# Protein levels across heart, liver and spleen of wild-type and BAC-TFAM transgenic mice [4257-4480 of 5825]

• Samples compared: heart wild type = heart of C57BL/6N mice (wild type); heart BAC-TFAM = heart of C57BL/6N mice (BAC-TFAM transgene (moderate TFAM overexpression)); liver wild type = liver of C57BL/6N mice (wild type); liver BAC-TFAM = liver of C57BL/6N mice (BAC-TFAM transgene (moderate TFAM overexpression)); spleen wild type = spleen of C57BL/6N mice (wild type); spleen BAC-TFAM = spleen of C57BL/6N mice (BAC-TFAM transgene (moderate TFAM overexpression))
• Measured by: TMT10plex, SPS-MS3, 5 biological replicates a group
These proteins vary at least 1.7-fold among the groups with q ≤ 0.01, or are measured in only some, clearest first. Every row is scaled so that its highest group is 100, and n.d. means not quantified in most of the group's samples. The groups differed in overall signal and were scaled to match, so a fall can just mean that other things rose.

gene	heart wild type	heart BAC-TFAM	liver wild type	liver BAC-TFAM	spleen wild type	spleen BAC-TFAM
Rbsn	50	41	93	89	97	100
Dync1h1	73	100	31	31	29	30
Lxn	22	22	n.d.	n.d.	86	100
Nat10	37	39	88	92	93	100
Mapk8	89	98	43	45	100	93
Celf2	46	40	32	30	76	100
Tbc1d13	n.d.	n.d.	30	35	95	100
Mtdh	53	50	100	95	46	44
Scrib	44	43	100	96	60	59
Msn	88	89	49	48	94	100
Rpl38	100	98	75	55	34	28
Fgb	54	100	18	20	33	37
Hnrnpa1	97	100	42	40	72	79
Vps26a	82	100	26	27	30	28
Nudt16l1	n.d.	n.d.	20	39	100	93
Rap1a	36	30	39	45	97	100
Scrn2	73	70	96	100	44	45
Xrn1	44	44	71	75	99	100
Pds5b	33	51	30	30	100	99
Mrps11	46	45	100	78	34	33
Nubp2	n.d.	n.d.	33	40	100	99
Trmt61a	n.d.	n.d.	40	31	98	100
Ighg1	100	65	29	24	26	21
Copa	28	33	100	96	35	37
B4galnt1	n.d.	n.d.	31	32	100	87
Ikbkg	26	26	36	29	100	88
Elp3	76	75	41	43	100	95
Golga2	87	84	100	89	46	45
Maoa	24	26	74	100	48	54
Gabpa	32	49	59	63	90	100
Fhip2a	n.d.	n.d.	25	19	87	100
Ppm1b	100	95	95	95	53	49
Mettl13	41	40	52	54	98	100
Ptpa	87	90	38	48	100	96
Tsen34	37	43	62	61	88	100
Tubb4b	96	100	40	37	60	58
Prps2	n.d.	n.d.	18	34	100	89
Gbp3	34	35	48	50	96	100
Psmd10	27	26	97	100	85	77
Fgd4	32	87	100	100	15	12
N4bp1	n.d.	n.d.	35	39	86	100
Rhoa	100	80	39	35	96	95
Loxl1	43	31	n.d.	n.d.	100	95
Prkce	81	100	29	34	23	27
Enah	95	100	n.d.	n.d.	33	35
Cdk18	34	32	100	95	n.d.	n.d.
Cmss1	n.d.	n.d.	37	46	84	100
Jagn1	51	43	69	100	25	23
Sh2d3c	26	18	n.d.	n.d.	85	100
Ppid	96	100	99	99	45	47
Arhgap29	40	37	100	95	58	58
Rabgap1	66	66	45	47	100	99
Tnik	37	39	n.d.	n.d.	92	100
Cdkn1b	84	81	38	35	100	81
Sar1a	39	49	100	95	20	22
Pelo	66	63	100	98	42	46
Gltp	21	20	n.d.	n.d.	85	100
Cc2d1a	49	47	39	34	100	99
Rab1a	31	31	89	100	48	49
Epb41l1	100	94	40	35	99	88
Pgrmc2	100	87	48	57	37	37
Cndp2	45	42	56	61	100	87
Relch	100	99	71	71	37	40
Mrps27	64	68	100	96	35	39
Pdcd6	82	100	73	73	40	37
Samd1	n.d.	n.d.	31	28	100	92
Arpc3	95	100	43	40	33	35
Dis3l	n.d.	n.d.	37	36	92	100
Camkk2	44	25	n.d.	n.d.	100	100
Eif3j1/Eif3j2	96	100	49	51	37	36
Luzp1	100	98	94	92	43	47
Rabgef1	77	64	36	39	100	96
Psmc4	60	73	93	100	37	36
Gm7694	n.d.	n.d.	100	79	27	20
Clasrp	n.d.	n.d.	35	32	96	100
Eif3d	41	37	100	92	60	55
Abcb10	100	97	38	38	41	26
Uqcc6	100	92	26	15	n.d.	n.d.
Dxo	n.d.	n.d.	26	29	81	100
Nae1	100	96	36	35	70	68
Sik3	46	59	100	97	37	39
Tln1	62	62	43	41	100	94
Eif4a1	26	30	87	100	47	46
Rps6kc1	n.d.	n.d.	27	28	100	79
Pik3r1	44	45	56	60	96	100
Trip6	90	100	34	33	55	63
Lrg1	100	97	40	29	14	13
Hmga1	94	50	20	22	84	100
Ermp1	n.d.	n.d.	19	17	100	72
Myo5b	31	36	92	100	n.d.	n.d.
Bax	n.d.	n.d.	35	38	90	100
Ralgapa1	100	92	n.d.	n.d.	25	25
Sclt1	13	20	n.d.	n.d.	100	99
Clec4g	49	16	12	9	100	58
Psme1	65	78	100	96	34	33
Elp2	n.d.	n.d.	32	31	100	93
Plekha6	98	100	92	87	44	44
Coq8b	61	52	100	100	30	34
Rras	100	73	52	56	31	41
Pgm2	48	55	33	45	95	100
Manf	43	38	99	100	39	44
Hemgn	19	19	n.d.	n.d.	100	82
Nans	41	43	67	73	86	100
Lztfl1	100	97	45	45	68	68
Chmp7	93	100	41	38	90	92
Irgq	39	38	99	100	77	77
Pa2g4	55	62	94	100	40	38
Echdc2	32	35	100	86	n.d.	n.d.
Trappc12	56	58	100	97	30	31
Vcp	99	100	90	85	52	51
Myl12b	64	63	31	28	100	99
Cep131	81	90	40	43	100	98
Tmed4	91	100	83	86	33	35
Hras	n.d.	n.d.	90	100	27	33
F10	40	42	92	100	38	41
Ilf2	34	35	49	69	97	100
Aebp1	100	71	19	18	21	19
Trim25	65	71	98	100	46	47
Emc7	54	54	100	97	41	42
Washc1	46	42	74	79	98	100
Ppp6c	97	100	61	62	32	32
Hba	100	85	19	28	73	68
Mphosph6	43	42	45	45	98	100
Itpa	100	97	39	45	51	44
Osgepl1	100	91	24	31	n.d.	n.d.
Khdrbs3	100	80	36	30	35	35
Ciao2b	41	43	41	40	97	100
Cstf2	43	41	96	93	100	96
Fermt3	27	38	n.d.	n.d.	100	97
Ganab	35	46	100	98	37	36
Atg7	n.d.	n.d.	84	100	25	25
Dsc2	99	100	39	43	n.d.	n.d.
Mecp2	100	98	43	41	78	87
Amdhd2	40	41	52	67	89	100
Pusl1	36	39	87	100	46	50
Rfx1	n.d.	n.d.	34	36	87	100
Hspa5	52	53	100	72	32	31
Ppp1r9a	100	93	n.d.	n.d.	27	32
Ubxn4	33	32	100	78	56	62
Rad54l2	n.d.	n.d.	38	39	99	100
Itga1	40	38	87	100	65	69
Itgav	100	85	41	51	85	84
Bloc1s4	47	44	39	37	100	100
Rnf216	n.d.	n.d.	36	39	100	96
Cops6	98	99	32	32	99	100
Mblac1	58	50	39	36	98	100
Pura	90	86	100	98	39	40
Qtrtd1	n.d.	n.d.	38	40	100	99
Ogfr	54	59	100	92	26	28
Ube4b	n.d.	n.d.	43	41	100	98
Gmppb	60	69	33	37	100	96
Stxbp2	n.d.	n.d.	39	46	100	100
Mtmr12	n.d.	n.d.	37	36	100	97
Upf3b	42	43	100	82	48	45
G3bp2	54	55	100	95	52	53
Nars2	100	98	32	32	n.d.	n.d.
Dnajc10	94	100	54	54	42	38
Tbc1d15	48	43	58	59	100	94
Psip1	47	48	79	77	99	100
Chmp2b	54	45	30	27	100	94
Uck2	37	68	20	33	100	94
Dtnbp1	100	92	41	33	70	77
Vps13d	87	100	28	28	31	32
Cds2	22	31	65	100	15	19
Znf24	n.d.	n.d.	34	36	96	100
Ankrd27	n.d.	n.d.	96	100	34	39
Vps26c	40	30	36	41	100	96
Lman2	30	29	88	100	36	39
Reps1	43	43	81	76	99	100
Cfap36	43	40	56	61	99	100
Alkbh6	n.d.	n.d.	92	100	38	38
Nufip2	64	74	100	80	33	32
Tax1bp3	95	100	40	39	40	41
Sh3pxd2b	41	40	n.d.	n.d.	93	100
Anp32e	99	100	78	80	36	37
Wdr81	n.d.	n.d.	41	43	90	100
Cir1	n.d.	n.d.	43	45	97	100
Helz	39	31	n.d.	n.d.	87	100
Ppih	61	62	36	44	98	100
Slc7a6os	n.d.	n.d.	35	28	100	97
Pi4k2a	n.d.	n.d.	34	35	72	100
Ubr4	91	100	90	96	37	39
Epn2	100	91	39	36	58	51
Pgghg	n.d.	n.d.	86	100	35	32
Pdf	84	100	n.d.	n.d.	35	33
Birc6	42	50	79	89	100	97
Psmd1	85	100	85	86	33	36
Eif2b3	38	43	89	100	59	58
P06330	29	37	43	71	100	93
Pde8a	n.d.	n.d.	34	33	98	100
Snx17	40	42	43	46	95	100
Psmb6	72	61	100	85	43	32
Dap3	67	100	34	33	21	28
Aldh1a2	100	92	n.d.	n.d.	35	48
Ncam1	42	40	n.d.	n.d.	98	100
Mapk9	87	100	33	40	57	50
Rbpms	99	100	80	76	41	43
Dhx57	n.d.	n.d.	34	32	83	100
Trappc11	100	100	69	66	27	29
Rbmxl1	82	67	32	30	100	96
Sfswap	45	44	88	83	99	100
Bid	n.d.	n.d.	34	34	100	96
Dhps	87	100	40	41	44	48
Ube2g2	35	32	100	82	58	56
Eea1	73	74	100	94	48	49
Nudt21	36	44	97	98	99	100
Myg1	42	52	78	78	100	96
Acin1	45	42	39	39	100	94
Armt1	98	100	45	45	58	63
Fam110b	28	29	75	100	n.d.	n.d.
Ccdc59	n.d.	n.d.	43	36	100	97
QNG1	100	100	44	36	66	67
Dhx16	41	45	52	44	100	99
Setd2	n.d.	n.d.	42	40	96	100
Kmt2e	38	34	n.d.	n.d.	100	93
Man2b2	43	21	82	81	100	90
Cmpk2	46	48	37	55	93	100
Srsf11	46	50	90	100	48	53
Slain2	100	93	45	42	43	41
Trmt5	37	36	48	45	100	93
Akap8	38	39	72	65	95	100
Usp10	47	54	97	100	50	42
Sh3bgrl	85	100	77	74	33	29
Scaf1	38	36	50	54	97	100